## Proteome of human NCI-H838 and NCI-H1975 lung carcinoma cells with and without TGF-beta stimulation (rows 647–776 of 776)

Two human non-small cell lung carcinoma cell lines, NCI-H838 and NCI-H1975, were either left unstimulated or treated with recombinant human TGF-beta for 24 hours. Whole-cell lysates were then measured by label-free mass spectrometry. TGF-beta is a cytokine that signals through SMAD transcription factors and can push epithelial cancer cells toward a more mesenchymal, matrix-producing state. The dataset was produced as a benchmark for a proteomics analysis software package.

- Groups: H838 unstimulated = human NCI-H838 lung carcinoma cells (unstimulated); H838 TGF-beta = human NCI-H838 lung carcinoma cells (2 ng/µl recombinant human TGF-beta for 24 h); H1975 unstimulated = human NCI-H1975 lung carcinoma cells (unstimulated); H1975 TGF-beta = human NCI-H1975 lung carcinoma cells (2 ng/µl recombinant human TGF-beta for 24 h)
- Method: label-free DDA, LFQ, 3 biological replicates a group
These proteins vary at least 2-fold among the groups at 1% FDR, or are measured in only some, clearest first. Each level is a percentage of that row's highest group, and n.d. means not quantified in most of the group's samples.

- CYBA [P13498]  H838 unstimulated = 44, H838 TGF-beta = n.d., H1975 unstimulated = 90, H1975 TGF-beta = 100
- TTC27 [Q6P3X3]  H838 unstimulated = 100, H838 TGF-beta = n.d., H1975 unstimulated = 61, H1975 TGF-beta = 43
- RAI14 [Q9P0K7]  H838 unstimulated = 100, H838 TGF-beta = 97, H1975 unstimulated = n.d., H1975 TGF-beta = 47
- PPP6R1 [Q9UPN7]  H838 unstimulated = 50, H838 TGF-beta = 58, H1975 unstimulated = 82, H1975 TGF-beta = 100
- TBC1D4 [O60343]  H838 unstimulated = 78, H838 TGF-beta = 100, H1975 unstimulated = 45, H1975 TGF-beta = n.d.
- AQR [O60306]  H838 unstimulated = 100, H838 TGF-beta = 88, H1975 unstimulated = 57, H1975 TGF-beta = 44
- WDR4 [P57081]  H838 unstimulated = n.d., H838 TGF-beta = 47, H1975 unstimulated = 92, H1975 TGF-beta = 100
- DNAJC10 [Q8IXB1]  H838 unstimulated = 100, H838 TGF-beta = 99, H1975 unstimulated = 56, H1975 TGF-beta = 48
- THUMPD1 [Q9NXG2]  H838 unstimulated = 49, H838 TGF-beta = 48, H1975 unstimulated = 100, H1975 TGF-beta = 73
- YWHAG [P61981]  H838 unstimulated = 93, H838 TGF-beta = 100, H1975 unstimulated = 62, H1975 TGF-beta = 49
- NUDT1 [P36639]  H838 unstimulated = 61, H838 TGF-beta = 47, H1975 unstimulated = 100, H1975 TGF-beta = 84
- OSBPL8 [Q9BZF1]  H838 unstimulated = n.d., H838 TGF-beta = 49, H1975 unstimulated = 78, H1975 TGF-beta = 100
- RFC1 [P35251]  H838 unstimulated = 63, H838 TGF-beta = 50, H1975 unstimulated = 100, H1975 TGF-beta = 73
- IFIT3 [O14879]  H838 unstimulated = n.d., H838 TGF-beta = n.d., H1975 unstimulated = 100, H1975 TGF-beta = 51
- SREK1 [Q8WXA9]  H838 unstimulated = n.d., H838 TGF-beta = 46, H1975 unstimulated = 100, H1975 TGF-beta = 98
- UBE2G1 [P62253]  H838 unstimulated = 100, H838 TGF-beta = 89, H1975 unstimulated = 68, H1975 TGF-beta = 47
- LRSAM1 [Q6UWE0]  H838 unstimulated = 100, H838 TGF-beta = 83, H1975 unstimulated = 72, H1975 TGF-beta = 47
- ZC3H18 [Q86VM9]  H838 unstimulated = 50, H838 TGF-beta = 44, H1975 unstimulated = 90, H1975 TGF-beta = 100
- BCAR1 [P56945]  H838 unstimulated = 57, H838 TGF-beta = 48, H1975 unstimulated = 60, H1975 TGF-beta = 100
- DBI [P07108]  H838 unstimulated = 100, H838 TGF-beta = 82, H1975 unstimulated = 48, H1975 TGF-beta = n.d.
- EDF1 [O60869]  H838 unstimulated = 100, H838 TGF-beta = 89, H1975 unstimulated = 58, H1975 TGF-beta = 50
- RMDN1 [Q96DB5]  H838 unstimulated = 100, H838 TGF-beta = 80, H1975 unstimulated = 50, H1975 TGF-beta = n.d.
- TSSC4 [Q9Y5U2]  H838 unstimulated = 48, H838 TGF-beta = n.d., H1975 unstimulated = 73, H1975 TGF-beta = 100
- ARHGDIB [P52566]  H838 unstimulated = n.d., H838 TGF-beta = n.d., H1975 unstimulated = 100, H1975 TGF-beta = 67
- MUC1 [P15941]  H838 unstimulated = n.d., H838 TGF-beta = n.d., H1975 unstimulated = 100, H1975 TGF-beta = 68
- IFIT1 [P09914]  H838 unstimulated = n.d., H838 TGF-beta = n.d., H1975 unstimulated = 100, H1975 TGF-beta = 68
- VAMP8 [Q9BV40]  H838 unstimulated = n.d., H838 TGF-beta = n.d., H1975 unstimulated = 47, H1975 TGF-beta = 100
- TNS3 [Q68CZ2]  H838 unstimulated = n.d., H838 TGF-beta = n.d., H1975 unstimulated = 84, H1975 TGF-beta = 100
- MYH14 [Q7Z406]  H838 unstimulated = 69, H838 TGF-beta = 71, H1975 unstimulated = 100, H1975 TGF-beta = n.d.
- ITGB4 [P16144]  H838 unstimulated = n.d., H838 TGF-beta = n.d., H1975 unstimulated = 67, H1975 TGF-beta = 100
- ATP6V0A1 [Q93050]  H838 unstimulated = n.d., H838 TGF-beta = n.d., H1975 unstimulated = 100, H1975 TGF-beta = 58
- CDH3 [P22223]  H838 unstimulated = n.d., H838 TGF-beta = n.d., H1975 unstimulated = 71, H1975 TGF-beta = 100
- ATP5F1D [P30049]  H838 unstimulated = 100, H838 TGF-beta = 72, H1975 unstimulated = n.d., H1975 TGF-beta = n.d.
- IPO8 [O15397]  H838 unstimulated = 100, H838 TGF-beta = 87, H1975 unstimulated = n.d., H1975 TGF-beta = n.d.
- SH3BGRL [O75368]  H838 unstimulated = n.d., H838 TGF-beta = n.d., H1975 unstimulated = 100, H1975 TGF-beta = 69
- GLMN [Q92990]  H838 unstimulated = 100, H838 TGF-beta = 86, H1975 unstimulated = n.d., H1975 TGF-beta = n.d.
- SARS2 [Q9NP81]  H838 unstimulated = 89, H838 TGF-beta = 100, H1975 unstimulated = n.d., H1975 TGF-beta = n.d.
- TCAF1 [Q9Y4C2]  H838 unstimulated = n.d., H838 TGF-beta = n.d., H1975 unstimulated = 100, H1975 TGF-beta = 74
- SQLE [Q14534]  H838 unstimulated = n.d., H838 TGF-beta = n.d., H1975 unstimulated = 76, H1975 TGF-beta = 100
- DPYSL3 [Q14195]  H838 unstimulated = n.d., H838 TGF-beta = n.d., H1975 unstimulated = 78, H1975 TGF-beta = 100
- COMT [P21964]  H838 unstimulated = n.d., H838 TGF-beta = n.d., H1975 unstimulated = 100, H1975 TGF-beta = 77
- VAC14 [Q08AM6]  H838 unstimulated = n.d., H838 TGF-beta = n.d., H1975 unstimulated = 74, H1975 TGF-beta = 100
- SELENBP1 [Q13228]  H838 unstimulated = n.d., H838 TGF-beta = n.d., H1975 unstimulated = 100, H1975 TGF-beta = 75
- PPFIBP1 [Q86W92]  H838 unstimulated = 100, H838 TGF-beta = 94, H1975 unstimulated = n.d., H1975 TGF-beta = n.d.
- DHRS2 [Q13268]  H838 unstimulated = n.d., H838 TGF-beta = n.d., H1975 unstimulated = 100, H1975 TGF-beta = 80
- GSTT2B/GSTT2 [P0CG30]  H838 unstimulated = n.d., H838 TGF-beta = n.d., H1975 unstimulated = 100, H1975 TGF-beta = 79
- CRYBG1 [Q9Y4K1]  H838 unstimulated = n.d., H838 TGF-beta = n.d., H1975 unstimulated = 100, H1975 TGF-beta = 82
- LAMA5 [O15230]  H838 unstimulated = 100, H838 TGF-beta = 75, H1975 unstimulated = n.d., H1975 TGF-beta = n.d.
- SEPTIN8 [Q92599]  H838 unstimulated = n.d., H838 TGF-beta = n.d., H1975 unstimulated = 78, H1975 TGF-beta = 100
- ACOT13 [Q9NPJ3]  H838 unstimulated = 100, H838 TGF-beta = 92, H1975 unstimulated = 76, H1975 TGF-beta = n.d.
- TRMT112 [Q9UI30]  H838 unstimulated = 100, H838 TGF-beta = 84, H1975 unstimulated = n.d., H1975 TGF-beta = n.d.
- SEPTIN6 [Q14141]  H838 unstimulated = n.d., H838 TGF-beta = n.d., H1975 unstimulated = 88, H1975 TGF-beta = 100
- RAB27A [P51159]  H838 unstimulated = n.d., H838 TGF-beta = n.d., H1975 unstimulated = 100, H1975 TGF-beta = 77
- TJP2 [Q9UDY2]  H838 unstimulated = n.d., H838 TGF-beta = n.d., H1975 unstimulated = 83, H1975 TGF-beta = 100
- SLC30A7 [Q8NEW0]  H838 unstimulated = 100, H838 TGF-beta = 80, H1975 unstimulated = n.d., H1975 TGF-beta = n.d.
- TACSTD2 [P09758]  H838 unstimulated = n.d., H838 TGF-beta = n.d., H1975 unstimulated = 100, H1975 TGF-beta = 76
- GOPC [Q9HD26]  H838 unstimulated = 84, H838 TGF-beta = 100, H1975 unstimulated = n.d., H1975 TGF-beta = n.d.
- CLU [P10909]  H838 unstimulated = 82, H838 TGF-beta = 100, H1975 unstimulated = n.d., H1975 TGF-beta = n.d.
- PRKCD [Q05655]  H838 unstimulated = n.d., H838 TGF-beta = n.d., H1975 unstimulated = 80, H1975 TGF-beta = 100
- MAP2 [P11137]  H838 unstimulated = 83, H838 TGF-beta = 100, H1975 unstimulated = n.d., H1975 TGF-beta = n.d.
- CGN [Q9P2M7]  H838 unstimulated = n.d., H838 TGF-beta = n.d., H1975 unstimulated = 80, H1975 TGF-beta = 100
- EIF4G3 [O43432]  H838 unstimulated = 100, H838 TGF-beta = 81, H1975 unstimulated = n.d., H1975 TGF-beta = n.d.
- MYO6 [Q9UM54]  H838 unstimulated = n.d., H838 TGF-beta = n.d., H1975 unstimulated = 85, H1975 TGF-beta = 100
- CLIP2 [Q9UDT6]  H838 unstimulated = n.d., H838 TGF-beta = n.d., H1975 unstimulated = 79, H1975 TGF-beta = 100
- NES [P48681]  H838 unstimulated = n.d., H838 TGF-beta = n.d., H1975 unstimulated = 86, H1975 TGF-beta = 100
- NIT1 [Q86X76]  H838 unstimulated = 92, H838 TGF-beta = 100, H1975 unstimulated = n.d., H1975 TGF-beta = n.d.
- PSMB8 [P28062]  H838 unstimulated = n.d., H838 TGF-beta = n.d., H1975 unstimulated = 100, H1975 TGF-beta = 85
- UCHL1 [P09936]  H838 unstimulated = 89, H838 TGF-beta = 100, H1975 unstimulated = n.d., H1975 TGF-beta = n.d.
- AKR1C1 [Q04828]  H838 unstimulated = 100, H838 TGF-beta = 87, H1975 unstimulated = n.d., H1975 TGF-beta = n.d.
- MAGEB2 [O15479]  H838 unstimulated = 100, H838 TGF-beta = 85, H1975 unstimulated = n.d., H1975 TGF-beta = n.d.
- GALNT6 [Q8NCL4]  H838 unstimulated = n.d., H838 TGF-beta = n.d., H1975 unstimulated = 100, H1975 TGF-beta = 87
- CALB2 [P22676]  H838 unstimulated = n.d., H838 TGF-beta = n.d., H1975 unstimulated = 100, H1975 TGF-beta = 88
- ERC1 [Q8IUD2]  H838 unstimulated = 86, H838 TGF-beta = 100, H1975 unstimulated = n.d., H1975 TGF-beta = n.d.
- CRABP2 [P29373]  H838 unstimulated = n.d., H838 TGF-beta = n.d., H1975 unstimulated = 100, H1975 TGF-beta = 87
- LYPLA2 [O95372]  H838 unstimulated = 100, H838 TGF-beta = 95, H1975 unstimulated = n.d., H1975 TGF-beta = n.d.
- HMOX2 [P30519]  H838 unstimulated = n.d., H838 TGF-beta = n.d., H1975 unstimulated = 100, H1975 TGF-beta = 86
- LIMS1 [P48059]  H838 unstimulated = 86, H838 TGF-beta = 100, H1975 unstimulated = n.d., H1975 TGF-beta = n.d.
- FKBP2 [P26885]  H838 unstimulated = 100, H838 TGF-beta = 97, H1975 unstimulated = n.d., H1975 TGF-beta = n.d.
- DNAJB4 [Q9UDY4]  H838 unstimulated = 87, H838 TGF-beta = 100, H1975 unstimulated = n.d., H1975 TGF-beta = n.d.
- PKP3 [Q9Y446]  H838 unstimulated = n.d., H838 TGF-beta = n.d., H1975 unstimulated = 100, H1975 TGF-beta = 96
- HLA-B [P01889]  H838 unstimulated = n.d., H838 TGF-beta = n.d., H1975 unstimulated = 100, H1975 TGF-beta = 84
- TOR1AIP2 [Q8NFQ8]  H838 unstimulated = 100, H838 TGF-beta = 94, H1975 unstimulated = n.d., H1975 TGF-beta = n.d.
- GGH [Q92820]  H838 unstimulated = 87, H838 TGF-beta = 100, H1975 unstimulated = n.d., H1975 TGF-beta = n.d.
- MAGEA10 [P43363]  H838 unstimulated = 100, H838 TGF-beta = 92, H1975 unstimulated = n.d., H1975 TGF-beta = n.d.
- OSBPL3 [Q9H4L5]  H838 unstimulated = n.d., H838 TGF-beta = n.d., H1975 unstimulated = 100, H1975 TGF-beta = 87
- GSTM2 [P28161]  H838 unstimulated = 100, H838 TGF-beta = 91, H1975 unstimulated = n.d., H1975 TGF-beta = n.d.
- MAGEC2 [Q9UBF1]  H838 unstimulated = 92, H838 TGF-beta = 100, H1975 unstimulated = n.d., H1975 TGF-beta = n.d.
- EPCAM [P16422]  H838 unstimulated = n.d., H838 TGF-beta = n.d., H1975 unstimulated = 100, H1975 TGF-beta = 91
- FTL [P02792]  H838 unstimulated = 92, H838 TGF-beta = 100, H1975 unstimulated = n.d., H1975 TGF-beta = n.d.
- MTAP [Q13126]  H838 unstimulated = n.d., H838 TGF-beta = n.d., H1975 unstimulated = 100, H1975 TGF-beta = 93
- RAB11FIP1 [Q6WKZ4]  H838 unstimulated = n.d., H838 TGF-beta = n.d., H1975 unstimulated = 100, H1975 TGF-beta = 93
- KYAT3 [Q6YP21]  H838 unstimulated = 91, H838 TGF-beta = 100, H1975 unstimulated = n.d., H1975 TGF-beta = n.d.
- CCDC91 [Q7Z6B0]  H838 unstimulated = 93, H838 TGF-beta = 100, H1975 unstimulated = n.d., H1975 TGF-beta = n.d.
- NLRP2 [Q9NX02]  H838 unstimulated = 100, H838 TGF-beta = 94, H1975 unstimulated = n.d., H1975 TGF-beta = n.d.
- OAS3 [Q9Y6K5]  H838 unstimulated = n.d., H838 TGF-beta = n.d., H1975 unstimulated = 94, H1975 TGF-beta = 100
- KIAA1217 [Q5T5P2]  H838 unstimulated = 94, H838 TGF-beta = 91, H1975 unstimulated = 100, H1975 TGF-beta = n.d.
- TP53 [P04637]  H838 unstimulated = n.d., H838 TGF-beta = n.d., H1975 unstimulated = 100, H1975 TGF-beta = 94
- ERBIN [Q96RT1]  H838 unstimulated = n.d., H838 TGF-beta = n.d., H1975 unstimulated = 93, H1975 TGF-beta = 100
- TSPYL5 [Q86VY4]  H838 unstimulated = 93, H838 TGF-beta = 100, H1975 unstimulated = n.d., H1975 TGF-beta = n.d.
- NAPRT [Q6XQN6]  H838 unstimulated = 100, H838 TGF-beta = 93, H1975 unstimulated = n.d., H1975 TGF-beta = n.d.
- CRIP1 [P50238]  H838 unstimulated = 100, H838 TGF-beta = 94, H1975 unstimulated = n.d., H1975 TGF-beta = n.d.
- GSDME [O60443]  H838 unstimulated = 100, H838 TGF-beta = 95, H1975 unstimulated = n.d., H1975 TGF-beta = n.d.
- OPTN [Q96CV9]  H838 unstimulated = 99, H838 TGF-beta = 100, H1975 unstimulated = n.d., H1975 TGF-beta = n.d.
- ECH1 [Q13011]  H838 unstimulated = 95, H838 TGF-beta = 100, H1975 unstimulated = n.d., H1975 TGF-beta = n.d.
- MAGEA4 [P43358]  H838 unstimulated = 96, H838 TGF-beta = 100, H1975 unstimulated = n.d., H1975 TGF-beta = n.d.
- MAGEA9 [P43362]  H838 unstimulated = 100, H838 TGF-beta = 96, H1975 unstimulated = n.d., H1975 TGF-beta = n.d.
- GSTM3 [P21266]  H838 unstimulated = 100, H838 TGF-beta = 96, H1975 unstimulated = n.d., H1975 TGF-beta = n.d.
- IGF2BP1 [Q9NZI8]  H838 unstimulated = 96, H838 TGF-beta = 100, H1975 unstimulated = n.d., H1975 TGF-beta = n.d.
- SERPINB9 [P50453]  H838 unstimulated = 100, H838 TGF-beta = 97, H1975 unstimulated = n.d., H1975 TGF-beta = n.d.
- EPPK1 [P58107]  H838 unstimulated = n.d., H838 TGF-beta = n.d., H1975 unstimulated = 100, H1975 TGF-beta = 96
- CES1 [P23141]  H838 unstimulated = 97, H838 TGF-beta = 100, H1975 unstimulated = n.d., H1975 TGF-beta = n.d.
- HIP1 [O00291]  H838 unstimulated = n.d., H838 TGF-beta = n.d., H1975 unstimulated = 100, H1975 TGF-beta = 97
- ZC3HAV1L [Q96H79]  H838 unstimulated = 97, H838 TGF-beta = 100, H1975 unstimulated = n.d., H1975 TGF-beta = n.d.
- ABCF2 [Q9UG63]  H838 unstimulated = n.d., H838 TGF-beta = n.d., H1975 unstimulated = 100, H1975 TGF-beta = 98
- ALDH1L2 [Q3SY69]  H838 unstimulated = 97, H838 TGF-beta = 100, H1975 unstimulated = n.d., H1975 TGF-beta = n.d.
- CDH1 [P12830]  H838 unstimulated = n.d., H838 TGF-beta = n.d., H1975 unstimulated = 98, H1975 TGF-beta = 100
- CMAS [Q8NFW8]  H838 unstimulated = 100, H838 TGF-beta = 98, H1975 unstimulated = n.d., H1975 TGF-beta = n.d.
- NME4 [O00746]  H838 unstimulated = 100, H838 TGF-beta = 98, H1975 unstimulated = n.d., H1975 TGF-beta = n.d.
- PRKAG1 [P54619]  H838 unstimulated = 99, H838 TGF-beta = 100, H1975 unstimulated = n.d., H1975 TGF-beta = n.d.
- SRPK1 [Q96SB4]  H838 unstimulated = n.d., H838 TGF-beta = n.d., H1975 unstimulated = 99, H1975 TGF-beta = 100
- RBMXL1 [Q96E39]  H838 unstimulated = 99, H838 TGF-beta = 100, H1975 unstimulated = n.d., H1975 TGF-beta = n.d.
- MAGEC1 [O60732]  H838 unstimulated = 99, H838 TGF-beta = 100, H1975 unstimulated = n.d., H1975 TGF-beta = n.d.
- ITPR2 [Q14571]  H838 unstimulated = 100, H838 TGF-beta = 100, H1975 unstimulated = n.d., H1975 TGF-beta = n.d.
- CT47A1 [Q5JQC4]  H838 unstimulated = 100, H838 TGF-beta = 100, H1975 unstimulated = n.d., H1975 TGF-beta = n.d.
- LAMC2 [Q13753]  H838 unstimulated = n.d., H838 TGF-beta = n.d., H1975 unstimulated = n.d., H1975 TGF-beta = 100
- LAMB3 [Q13751]  H838 unstimulated = n.d., H838 TGF-beta = n.d., H1975 unstimulated = n.d., H1975 TGF-beta = 100
- P4HA2 [O15460]  H838 unstimulated = n.d., H838 TGF-beta = n.d., H1975 unstimulated = n.d., H1975 TGF-beta = 100
- ANLN [Q9NQW6]  H838 unstimulated = n.d., H838 TGF-beta = n.d., H1975 unstimulated = 100, H1975 TGF-beta = n.d.
- ITGB6 [P18564]  H838 unstimulated = n.d., H838 TGF-beta = n.d., H1975 unstimulated = n.d., H1975 TGF-beta = 100
- ATP5IF1 [Q9UII2]  H838 unstimulated = n.d., H838 TGF-beta = 100, H1975 unstimulated = n.d., H1975 TGF-beta = n.d.